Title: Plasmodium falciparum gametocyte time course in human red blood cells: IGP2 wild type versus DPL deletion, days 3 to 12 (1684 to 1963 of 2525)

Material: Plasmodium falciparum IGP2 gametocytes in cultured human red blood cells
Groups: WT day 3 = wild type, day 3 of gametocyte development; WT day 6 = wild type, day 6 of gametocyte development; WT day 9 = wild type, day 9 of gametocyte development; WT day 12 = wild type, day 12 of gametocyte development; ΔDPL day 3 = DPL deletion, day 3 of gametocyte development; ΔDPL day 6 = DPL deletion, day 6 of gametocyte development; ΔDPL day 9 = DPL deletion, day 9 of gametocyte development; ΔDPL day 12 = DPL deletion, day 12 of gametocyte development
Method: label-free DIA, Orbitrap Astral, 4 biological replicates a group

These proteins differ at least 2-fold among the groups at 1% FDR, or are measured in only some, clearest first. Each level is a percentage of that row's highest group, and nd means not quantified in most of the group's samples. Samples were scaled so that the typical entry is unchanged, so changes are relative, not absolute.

Symbol,Protein,WT day 3,WT day 6,WT day 9,WT day 12,ΔDPL day 3,ΔDPL day 6,ΔDPL day 9,ΔDPL day 12
PF3D7_0824900,Uncharacterized protein,100,59,38,49,83,53,48,52
PF3D7_0927600,"RNA-binding protein, putative",89,48,44,82,100,46,58,84
PF3D7_1008000,histone deacetylase,63,37,79,69,68,47,100,68
PF3D7_1143500,Regulator of chromosome condensation,25,51,100,97,21,29,33,53
PF3D7_1011600,"Heptatricopeptide repeat-containing protein, putative",48,71,100,61,42,52,72,59
PF3D7_1319000,Uncharacterized protein,43,93,100,73,58,99,100,68
PF3D7_1225500,"Small subunit rRNA processing factor, putative",100,40,42,49,96,50,60,60
PF3D7_0413600,"26S protease regulatory subunit 6B, putative",48,65,71,100,50,60,73,91
PF3D7_1246100,5-aminolevulinate synthase,53,46,87,79,44,40,75,100
PF3D7_1304400,"PUB domain-containing protein, putative",43,75,66,100,43,65,67,67
PF3D7_1404600.1,Adenylyl cyclase alpha,23,39,100,74,nd,12,nd,nd
PF3D7_0812000,Uncharacterized protein,48,63,100,60,46,55,75,58
PF3D7_0110500,"Bromodomain protein, putative",82,70,50,54,100,72,55,56
PF3D7_1422400,Nrap protein domain-containing protein,100,69,48,64,100,69,65,73
PF3D7_0907200,"GTPase-activating protein, putative",46,41,71,61,47,76,100,75
PF3D7_1303200.1,"SNARE protein, putative",50,53,89,84,47,62,90,100
PF3D7_0934500,"V-type proton ATPase subunit E, putative",48,67,91,100,51,61,84,84
PF3D7_1438900,,68,48,49,90,62,46,61,100
PF3D7_0318500,Uncharacterized protein,57,63,86,84,48,67,100,81
PF3D7_1365700,"SNARE associated Golgi protein, putative",44,72,100,63,41,45,48,40
PF3D7_1428900,Uncharacterized protein,67,47,71,88,62,62,100,99
GAK,GTP:AMP phosphotransferase,54,79,100,91,45,64,79,86
PF3D7_1236600,"P25-alpha family protein, putative",20,47,93,100,nd,23,22,36
PF3D7_1440400,"Zinc finger protein, putative",47,38,63,66,63,58,100,89
PF3D7_1302700,"ATP-dependent RNA helicase DHR1, putative",100,63,37,48,91,56,46,50
PF3D7_1448000,"U3 small nucleolar RNA-associated protein 12, putative",100,56,45,53,85,54,55,59
PF3D7_1469300,"Pre-rRNA-processing protein PNO1, putative",100,40,47,48,96,43,63,59
PF3D7_1122200,"JmjC domain-containing protein, putative",100,39,34,52,97,43,42,52
PF3D7_0707500,Uncharacterized protein,92,65,74,64,100,58,53,45
MIT1,Mitochondrial inner membrane magnesium transporter MIT1,100,59,46,33,92,48,36,26
PF3D7_0719000,Uncharacterized protein,47,88,96,98,49,85,88,100
PF3D7_0416700,"CDGSH iron-sulfur domain-containing protein, putative",44,51,75,80,44,59,84,100
PF3D7_0410500,Uncharacterized protein,37,91,100,47,49,87,60,43
PF3D7_1322900,Uncharacterized protein,19,26,54,77,24,27,83,100
PF3D7_1128000.2,Uncharacterized protein,90,63,48,55,100,62,60,60
PF3D7_1226000,Uncharacterized protein,83,81,100,45,67,58,57,40
PF3D7_1018200,Serine/threonine-protein phosphatase,92,57,36,42,100,65,46,43
PF3D7_1343100,Uncharacterized protein,95,54,21,41,100,46,38,49
PF3D7_1213600,Dynein light chain,37,48,94,100,35,37,47,54
PF3D7_1203500,Threonylcarbamoyl-AMP synthase,52,77,99,89,50,87,93,100
PF3D7_1402300,26S proteasome regulatory subunit RPN6,50,69,70,100,54,67,72,85
PF3D7_1453700,HSP90 co-chaperone p23,46,74,79,85,46,94,97,100
PF3D7_0526000,"RAP protein, putative",29,55,100,86,33,45,65,60
PF3D7_1037300,ADP/ATP translocase,46,68,83,85,49,81,86,100
MAL8P1.31,Anamorsin homolog,45,73,100,86,47,88,96,94
PF3D7_1423000,Nucleolar GTP-binding protein 2,98,52,51,88,91,45,76,100
PF3D7_1125600,Uncharacterized protein,36,56,84,92,42,58,78,100
PF3D7_1459800,"Bax inhibitor 1, putative",86,50,58,33,100,55,61,38
PF3D7_1250800,"DNA repair protein rhp16, putative",98,52,55,84,100,44,52,47
VPS60,Putative vacuolar protein sorting-associated protein 60,32,55,76,95,35,70,84,100
CBP2,CX3CL1-binding protein 2,100,65,43,46,85,49,41,46
PF3D7_1356600,"Regulator of chromosome condensation, putative",43,57,100,88,47,63,70,71
PF3D7_1439100,"DEAD/DEAH box helicase, putative",100,48,50,54,91,53,58,55
PF3D7_0703200,Uncharacterized protein,92,70,44,53,100,66,43,43
PF3D7_0609600,Uncharacterized protein,22,31,71,67,36,34,100,90
PF3D7_1475000,Mediator of RNA polymerase II transcription subunit 31,34,90,74,100,37,77,72,91
PF3D7_1024200,"RNA-binding protein, putative",47,61,100,63,41,47,78,67
PF3D7_1140700,Chromo domain-containing protein,86,96,54,91,100,55,50,64
PF3D7_1202700,AATF leucine zipper-containing domain-containing protein,100,47,40,53,81,52,60,52
PF14_0013,Uncharacterized J domain-containing protein PF3D7_1401100,59,63,41,45,87,100,72,90
PF3D7_1328200,Uncharacterized protein,41,52,61,78,57,73,91,100
PF3D7_0424600,Plasmodium RESA N-terminal domain-containing protein,100,73,49,56,85,52,48,50
PF3D7_1302000,EMP1-trafficking protein,98,65,37,40,100,55,38,41
PF3D7_1144400,Uncharacterized protein,24,55,98,100,32,27,34,31
PF3D7_1459000,RNA helicase,48,81,85,77,61,100,88,90
PF3D7_0821500,"Ribosomal RNA small subunit methyltransferase NEP1, putative",100,40,51,53,93,52,68,61
PF3D7_1318900,Uncharacterized protein,23,50,54,85,30,75,92,100
PF3D7_0323000,"Translation machinery-associated protein 7, putative",16,17,nd,100,nd,26,60,71
PF3D7_1450200,Uncharacterized protein,45,58,78,71,48,65,99,100
PF3D7_0609700,Uncharacterized protein,70,44,67,50,79,62,100,66
PF3D7_1436400,Uncharacterized protein,100,87,81,50,96,70,64,45
PF3D7_0521400,SUN domain-containing protein,100,60,41,50,85,63,44,56
PF3D7_1015000,FAD synthase,96,97,67,58,100,69,47,53
PF3D7_1117400,Uncharacterized protein,98,37,22,23,100,34,30,26
PF3D7_1368400,"Ribosomal protein L1, putative",75,45,61,79,71,54,93,100
PF3D7_0219900,Uncharacterized protein,85,41,29,45,100,69,47,53
PF3D7_1008200,"Endonuclease, putative",46,75,100,48,39,44,51,30
PF3D7_0906600,"Zinc finger protein, putative",100,41,35,31,84,43,45,38
PF3D7_0205100,Uncharacterized protein,45,70,89,100,50,73,71,70
PF3D7_1330700,"GPI transamidase subunit PIG-U, putative",45,72,95,75,56,92,100,86
PF3D7_1139100,"RNA-binding protein, putative",100,50,42,35,83,58,49,47
PF3D7_0909200,GDP-fucose protein O-fucosyltransferase 2,76,33,41,58,100,41,57,64
PF3D7_0808450,"Protein MPODD, putative",45,70,93,80,50,87,100,100
PF3D7_1206000,Shewanella-like protein phosphatase 2,85,42,32,31,100,53,36,41
SODB,Superoxide dismutase [Fe],100,58,89,96,71,45,78,96
PF3D7_0914500,Uncharacterized protein,61,65,97,100,60,58,69,47
PF3D7_1217200,"Multiple RNA-binding domain-containing protein 1, putative",100,57,48,55,92,58,64,61
PF3D7_0301300,Epoxide hydrolase 1,100,61,39,38,94,42,35,36
PF3D7_0803100,"U3 small nucleolar RNA-associated protein 14, putative",100,48,47,69,97,47,73,69
PF3D7_0627100,"Ankyrin-repeat protein, putative",49,93,100,70,62,96,88,73
PF3D7_1468800,"Splicing factor U2AF large subunit, putative",78,100,95,83,85,79,68,49
PF3D7_1012800,Uncharacterized protein,100,47,52,36,88,28,29,28
PF3D7_0920500,"ADP-ribosylation factor, putative",44,77,100,67,45,84,81,66
PF3D7_1240600,"Erythrocyte membrane protein 1, PfEMP1",100,63,30,39,69,41,32,34
PF3D7_0831300,Plasmodium RESA N-terminal domain-containing protein,62,100,73,69,61,66,62,48
PF3D7_1002700,Uncharacterized protein,46,71,74,80,56,86,87,100
Isd11,Protein Isd11,41,40,50,82,36,35,65,100
PF3D7_1232200,Dihydrolipoyl dehydrogenase,52,47,78,100,45,40,71,65
PF3D7_1021100,Uncharacterized protein,44,81,82,89,56,99,84,100
PF3D7_1021700,Uncharacterized protein,48,75,100,75,60,81,82,58
PF3D7_0306600,"ATP synthase-associated protein, putative",37,45,86,72,27,40,78,100
PF3D7_1339300,Uncharacterized protein,96,30,25,25,100,30,19,23
PF3D7_1337500,Uncharacterized protein,48,69,76,81,58,91,100,88
PF3D7_1403300,"Tetratricopeptide repeat protein, putative",28,39,80,100,31,26,26,19
PF3D7_1445500,Nuclear nucleic acid-binding protein C1D,55,48,42,100,48,42,55,87
ARG,Arginase,50,100,93,70,47,93,76,83
PF3D7_0108500,ELM2 domain-containing protein,100,43,22,53,78,34,55,40
PF3D7_1421900,Copper transport protein,74,33,26,18,100,37,23,26
PF3D7_1022400,Serine/arginine-rich splicing factor 4,100,65,51,46,98,78,77,48
PF3D7_0607200,"RING zinc finger protein, putative",58,98,72,46,77,100,74,56
PF3D7_1135000.1,PQ-loop repeat-containing protein,95,70,60,40,100,70,50,40
PF3D7_1362800,Uncharacterized protein,35,51,60,100,38,58,82,96
PF3D7_0323100,Rab-GAP TBC domain-containing protein,47,72,95,91,56,85,100,85
PF3D7_1437600,Uncharacterized protein,51,52,100,72,50,50,78,63
PF3D7_1440800,"Major facilitator superfamily domain-containing protein, putative",90,48,26,36,100,48,36,34
PF3D7_1204700,Uncharacterized protein,37,59,100,65,37,58,80,76
PF3D7_1243400,Uncharacterized protein,92,36,27,27,100,33,26,28
PF3D7_1406900,"Radical SAM protein, putative",47,58,100,51,34,41,61,47
PF3D7_0717600,Uncharacterized protein,99,96,98,63,100,62,66,49
PF3D7_0936000,Ring-exported protein 2,100,66,45,49,71,42,39,50
Sir2B,NAD-dependent protein deacetylase Sir2B,95,72,46,51,100,66,50,49
PF3D7_1145900,Uncharacterized protein,17,52,89,100,20,23,32,18
PF3D7_0501700,"Anaphase-promoting complex subunit 3, putative",21,28,78,100,nd,nd,18,36
PF3D7_1139700,"NADPH:adrenodoxin oxidoreductase, mitochondrial",48,58,79,100,43,47,52,59
PF3D7_0718500,Prefoldin subunit 3,53,68,75,82,48,73,81,100
PF3D7_0218400,"ATP-dependent RNA helicase DDX47, putative",100,51,47,54,87,61,63,65
PF3D7_0316000,Microneme associated antigen,71,68,52,40,100,68,50,50
PF3D7_1344000,"Aminomethyltransferase, putative",49,57,100,64,43,40,65,58
PF3D7_0401600.2,Rifin,100,64,26,33,89,34,17,16
PF3D7_0504700,"Centrosomal protein CEP120, putative",63,40,26,48,100,49,41,37
PF3D7_0407300,"Transcription factor, putative",87,37,38,36,100,45,64,49
PF3D7_0209500,Uncharacterized protein,25,76,92,57,38,100,99,89
PF3D7_1028200,"RING zinc finger protein, putative",100,56,44,34,87,63,42,41
PF3D7_0605200,Acylphosphatase-like domain-containing protein,43,59,100,78,43,59,92,82
PF3D7_0801700,"Sentrin-specific protease 2, putative",52,52,47,90,56,63,83,100
PF3D7_0506000,Uncharacterized protein,94,68,54,57,100,55,43,48
PF3D7_0525400,7-helix-1 protein,71,100,51,77,75,81,44,64
PF3D7_1307800,"FHA domain-containing protein, putative",100,89,74,55,99,77,65,40
PF3D7_0504300,Uncharacterized protein,30,23,53,56,41,28,75,100
PF3D7_1230000,"TBC domain-containing protein, putative",62,61,79,86,49,70,100,98
PF3D7_0424500,non-specific serine/threonine protein kinase,100,72,46,44,96,58,45,45
PF3D7_0731200,Uncharacterized protein,60,19,15,14,100,52,34,34
PF3D7_0725100,Uncharacterized protein,100,58,46,67,97,63,57,55
PF3D7_1464200,"Zinc finger protein, putative",86,52,43,54,100,58,49,44
PF3D7_0610500,peptidyl-tRNA hydrolase,27,51,49,73,32,52,74,100
PF3D7_1246800,Signal recognition particle receptor subunit beta,100,69,63,54,91,66,47,53
PF3D7_0922900,3-oxoacyl-[acyl-carrier-protein] reductase,67,53,47,68,68,67,70,100
PF3D7_0422000,"Steroid dehydrogenase, putative",100,78,72,52,95,75,58,49
PF3D7_0215100,RING-type E3 ubiquitin transferase,100,44,41,28,79,38,33,27
PF3D7_1128400,Bifunctional farnesyl/geranylgeranyl diphosphate synthase,50,91,100,90,49,95,81,94
PF3D7_0811100,"Mitochondrial carrier protein, putative",48,69,100,84,53,76,79,74
PF3D7_0217600,Uncharacterized protein,82,61,64,45,100,92,89,68
PF3D7_0925200,Ribosomal RNA-processing protein 8,100,43,46,60,90,44,67,70
PF3D7_0212000,"GDP-fructose:GMP antiporter, putative",45,60,72,76,52,87,94,100
PF3D7_0915500,Uncharacterized protein,42,67,100,55,40,46,58,39
PF3D7_0404600,Uncharacterized protein,98,100,43,54,88,97,56,55
PF3D7_1250900,Uncharacterized protein,100,66,61,42,90,62,54,43
PF3D7_0515700,"Glideosome-associated protein 40, putative",47,69,100,84,56,74,100,77
PF3D7_1344400,Uncharacterized protein,23,37,56,56,26,50,89,100
PF3D7_1102300,Uncharacterized protein,27,41,61,100,36,60,68,92
PF3D7_1329700,Apicoplast calcium binding protein 1,75,100,82,52,88,95,76,50
PF3D7_1149900,Stevor,100,38,12,nd,40,9,nd,nd
PF3D7_1304200.1,Magnesium transporter,88,64,64,43,100,66,59,44
PF3D7_0212800,"Multidrug efflux pump, putative",63,69,66,45,73,100,84,61
PF3D7_0504400,RNA helicase,100,55,48,49,100,58,53,66
PF3D7_1345300,Uncharacterized protein,42,53,97,89,43,62,76,100
PF3D7_0407200,peptidyl-tRNA hydrolase,99,79,74,58,100,62,50,46
PF3D7_1305200,"AP2 domain transcription factor, putative",54,64,100,78,40,62,81,79
PF3D7_0935600,Gametocytogenesis-implicated protein,75,58,40,45,100,82,67,71
PF3D7_0928200,Uncharacterized protein,90,80,66,51,100,65,56,49
PF3D7_1004700,Uncharacterized protein,44,43,83,76,42,48,93,100
PF3D7_1351100,Uncharacterized protein,45,75,76,82,48,89,74,100
PF3D7_1207700,Blood stage antigen 41-3,27,41,80,81,34,48,76,100
PF3D7_1002200,Tryptophan-rich antigen 3,100,87,60,49,88,53,43,38
PF3D7_0410400,Exosome complex component RRP4,59,61,51,100,49,46,50,93
PF3D7_0208300,Uncharacterized protein,93,71,62,39,100,56,48,38
PF3D7_0525600,"RNA methyltransferase, putative",100,51,67,42,84,37,53,46
PF3D7_1312400,"Translation initiation factor IF-2, putative",51,53,100,86,54,49,90,95
PF3D7_1018900,Uncharacterized protein,93,51,68,34,100,48,58,39
PF3D7_1367900,Uncharacterized protein,33,81,98,76,35,87,93,100
eIK1,Eukaryotic translation initiation factor 2-alpha kinase 1,45,64,80,71,50,80,100,83
PF3D7_1430400,Autophagy protein 5,100,73,62,45,95,62,59,45
PF3D7_0627600,Uncharacterized protein,43,59,75,100,34,46,67,64
PF3D7_1341500,"Inner membrane complex suture component, putative",83,83,47,43,100,47,30,47
PF3D7_1436700,Uncharacterized protein,48,57,100,69,52,64,94,82
PF3D7_0722000,RanBP2-type domain-containing protein,84,100,77,63,83,64,45,32
MAL7P1.13,Uncharacterized protein,100,99,75,59,97,68,59,49
PF3D7_0502900,Mitochondrial import inner membrane translocase subunit,100,48,48,59,80,42,53,64
PF3D7_1303300,Uncharacterized protein,100,83,46,68,98,67,42,60
PF3D7_1008500,"Protein GPR89, putative",67,89,72,54,93,100,71,50
PF3D7_0207000,Merozoite surface protein 4,80,55,38,54,100,64,48,61
PF3D7_0805600,"PAP2-like protein, putative",95,58,47,57,100,52,30,50
PF3D7_0302200,Cytoadherence linked asexual protein 3.2,62,25,nd,23,100,31,30,13
PFF0380w,Protein PFF0380w,32,46,85,100,32,27,38,44
PF3D7_0806600,"Kinesin-like protein, putative",25,36,75,100,27,27,42,52
PF3D7_1449600,Uncharacterized protein,41,46,72,63,48,54,100,83
PF3D7_0404300,RanBD1 domain-containing protein,55,55,48,100,56,57,57,78
PF3D7_0629600,"RNA-binding protein, putative",100,58,45,71,94,64,68,89
PF3D7_1443400,WD repeat-containing protein,100,76,51,53,97,69,48,45
PF3D7_1329600,Uncharacterized protein,100,63,46,61,99,61,62,64
PF3D7_0514600,Ribose-5-phosphate isomerase,29,68,73,76,29,68,75,100
PF3D7_1404100,"Cytochrome c, putative",55,38,48,100,44,44,69,82
PF3D7_1003100,Uncharacterized protein,48,50,71,92,57,67,88,100
PF3D7_1307000,"Exosome complex component RRP40, putative",62,58,46,100,50,48,54,95
PF3D7_0625900,Uncharacterized protein,22,100,58,17,nd,19,nd,nd
PF3D7_0511100,Uncharacterized protein,73,100,73,43,57,59,36,35
PF3D7_0931400,"PUB domain-containing protein, putative",48,60,56,100,45,62,73,95
PF3D7_1402000,Exopolyphosphatase,35,78,100,77,35,86,77,79
PF3D7_0213200,Transmembrane protein,45,59,89,77,45,67,95,100
PF3D7_0425500,Stevor,100,30,15,13,33,14,18,12
PF3D7_0422900,"Methyltransferase, putative",53,49,81,78,51,63,92,100
PF3D7_1431900,Choline transporter-like protein,38,72,84,64,47,89,100,99
PF3D7_0208700.1,RNA polymerase Rpb7-like N-terminal domain-containing protein,63,47,69,81,62,53,86,100
PF3D7_0610400,Histone H3,87,60,51,64,100,62,45,56
PF3D7_1104000,Phenylalanine--tRNA ligase beta subunit,49,79,74,74,57,98,81,100
PF3D7_0818000,"U4/U6.U5 small nuclear ribonucleoprotein, putative",100,99,70,59,93,93,64,45
PF3D7_1324100,Uncharacterized protein,100,68,44,44,93,62,52,52
SETVS,Variant-silencing SET domain-containing protein,79,84,47,48,100,93,68,64
PF14_0093,Uncharacterized protein PF3D7_1409500,35,55,86,64,52,83,100,82
PF3D7_0108400.1,"Mitochondrial carrier protein, putative",58,81,80,46,72,100,75,54
PF3D7_0201500,Exported protein (Hyp9),100,61,49,37,80,42,43,35
PF3D7_1315200,"Heptatricopeptide repeat-containing protein, putative",100,56,69,41,97,41,46,43
PF3D7_1364400,Uncharacterized protein,86,76,47,68,100,74,61,67
PF3D7_0910600,SNARE protein,43,80,91,94,50,88,91,100
PF3D7_0904500,Prefoldin subunit 4,43,54,72,72,46,68,96,100
PF3D7_0912900,"26S proteasome regulatory subunit RPN8, putative",50,67,70,100,53,68,74,97
PF3D7_0725400,Uncharacterized protein,80,24,nd,45,100,20,29,40
PF3D7_1010500,"Ankyrin-repeat protein, putative",nd,25,53,100,nd,nd,18,nd
PF3D7_1136200,Uncharacterized protein,77,29,35,24,100,40,27,30
PF3D7_1130900,Uncharacterized protein,100,82,86,47,98,75,60,39
ICP,Falstatin,91,75,63,58,100,59,48,50
PF3D7_0614200,"Cytosolic Fe-S cluster assembly factor NAR1, putative",91,60,63,41,100,69,57,41
PF3D7_1455900,"Polyprenol reductase, putative",41,76,82,73,49,100,97,94
PF3D7_0717000,Uncharacterized protein,47,75,100,87,46,78,88,76
PF3D7_1138000,Sox C-terminal domain-containing protein,87,66,45,52,100,69,77,77
PF3D7_0813600,"Translation initiation factor SUI1, putative",54,80,70,100,46,95,95,95
PF3D7_0425100,Uncharacterized protein,100,63,41,37,86,52,40,40
PF3D7_0807900,tyrosine--tRNA ligase,47,61,66,86,60,68,75,100
PF3D7_1226800,ubiquitinyl hydrolase 1,35,54,51,100,43,55,44,51
PF3D7_1366100,"DIP13 homolog, putative",49,43,25,41,57,40,73,100
PF3D7_1449900,Uncharacterized protein,38,31,60,57,48,49,100,77
PF3D7_1347000,"WD repeat-containing protein 92, putative",16,40,100,98,15,16,19,21
PF3D7_0314000,"HSP20-like chaperone, putative",50,64,53,85,56,73,61,100
PF3D7_1432300,Importin N-terminal domain-containing protein,57,39,79,76,60,42,100,86
PF3D7_0419300,Uncharacterized protein,21,22,37,76,32,35,62,100
PF3D7_1104400,Thioredoxin-like mero protein,66,56,48,79,66,68,72,100
PF3D7_1421800,Uncharacterized protein,90,69,45,40,100,52,36,37
PF3D7_0705200,Uncharacterized protein,100,69,63,41,92,57,46,39
PF3D7_0623500,Superoxide dismutase [Fe],100,61,49,66,84,56,46,70
PDX2,Pyridoxal 5'-phosphate synthase subunit PDX2,45,72,82,97,48,82,81,100
PF3D7_0211800,asparagine--tRNA ligase,52,73,59,73,50,79,68,100
ZIP1,Zinc transporter ZIP1,71,41,19,28,100,52,43,34
PF3D7_0804600,"tRNA pseudouridine synthase, putative",96,72,46,47,100,74,49,53
PF3D7_1009700,"Tubulin--tyrosine ligase, putative",85,68,53,38,100,66,50,27
PF3D7_1323200,"V-type proton ATPase subunit G, putative",53,66,89,100,49,63,85,78
PF3D7_1020400,"rRNA (Cytosine-C(5))-methyltransferase, putative",48,42,47,73,52,50,87,100
PF3D7_0828900,Uncharacterized protein,39,47,43,68,44,63,57,100
PF3D7_0406600,Uncharacterized protein,43,63,100,67,39,53,76,63
PF3D7_1034300,"Thioredoxin-like associated protein 2, putative",34,100,51,45,33,43,35,46
PF3D7_1244700,Uncharacterized protein,100,75,54,59,90,71,55,42
PF3D7_1361600,"Fe-S assembly protein IscX, putative",53,63,100,83,40,51,80,65
PF3D7_1115500,"AP2 domain transcription factor, putative",43,85,100,56,41,50,54,40
PF3D7_0625200,Uncharacterized protein,100,73,35,55,96,58,40,45
PF3D7_0928150,Uncharacterized protein,15,67,100,73,nd,39,32,36
PFI0570w,"Translation factor GUF1 homolog, mitochondrial",nd,nd,49,100,11,nd,16,25
PF10_0343,S-antigen protein,53,42,19,89,68,43,57,100
PF3D7_1215200,Peptidyl-prolyl cis-trans isomerase,65,42,76,53,80,71,100,69
PF3D7_1202900,High mobility group protein B1,100,53,48,81,90,49,55,66
PF3D7_1420500,"Protein GPR89, putative",19,36,93,100,32,34,40,49
PF3D7_1248800,Uncharacterized protein,100,83,70,55,91,60,41,45
PF3D7_1339400,"Cytochrome c oxidase subunit ApiCOX14, putative",42,58,76,84,53,71,74,100
PF3D7_0418600,"Regulator of chromosome condensation, putative",79,51,37,41,100,59,50,53
PF3D7_0902200,non-specific serine/threonine protein kinase,60,100,88,83,48,64,60,67
PF3D7_1220900,Heterochromatin protein 1,88,63,77,52,100,71,83,47
PF3D7_1002000,Uncharacterized protein,100,73,42,34,95,55,45,41
PF3D7_0817800,Uncharacterized protein,38,43,60,87,30,43,43,100
PF3D7_1146600,"Oocyst rupture protein 1, putative",70,23,29,30,100,31,36,32
PF3D7_1245000,5-formyltetrahydrofolate cyclo-ligase,23,50,63,80,22,56,53,100
PF3D7_1215900,"Serpentine receptor, putative",58,51,66,75,50,68,94,100
PF3D7_1350300,Uncharacterized protein,100,41,51,51,75,41,69,49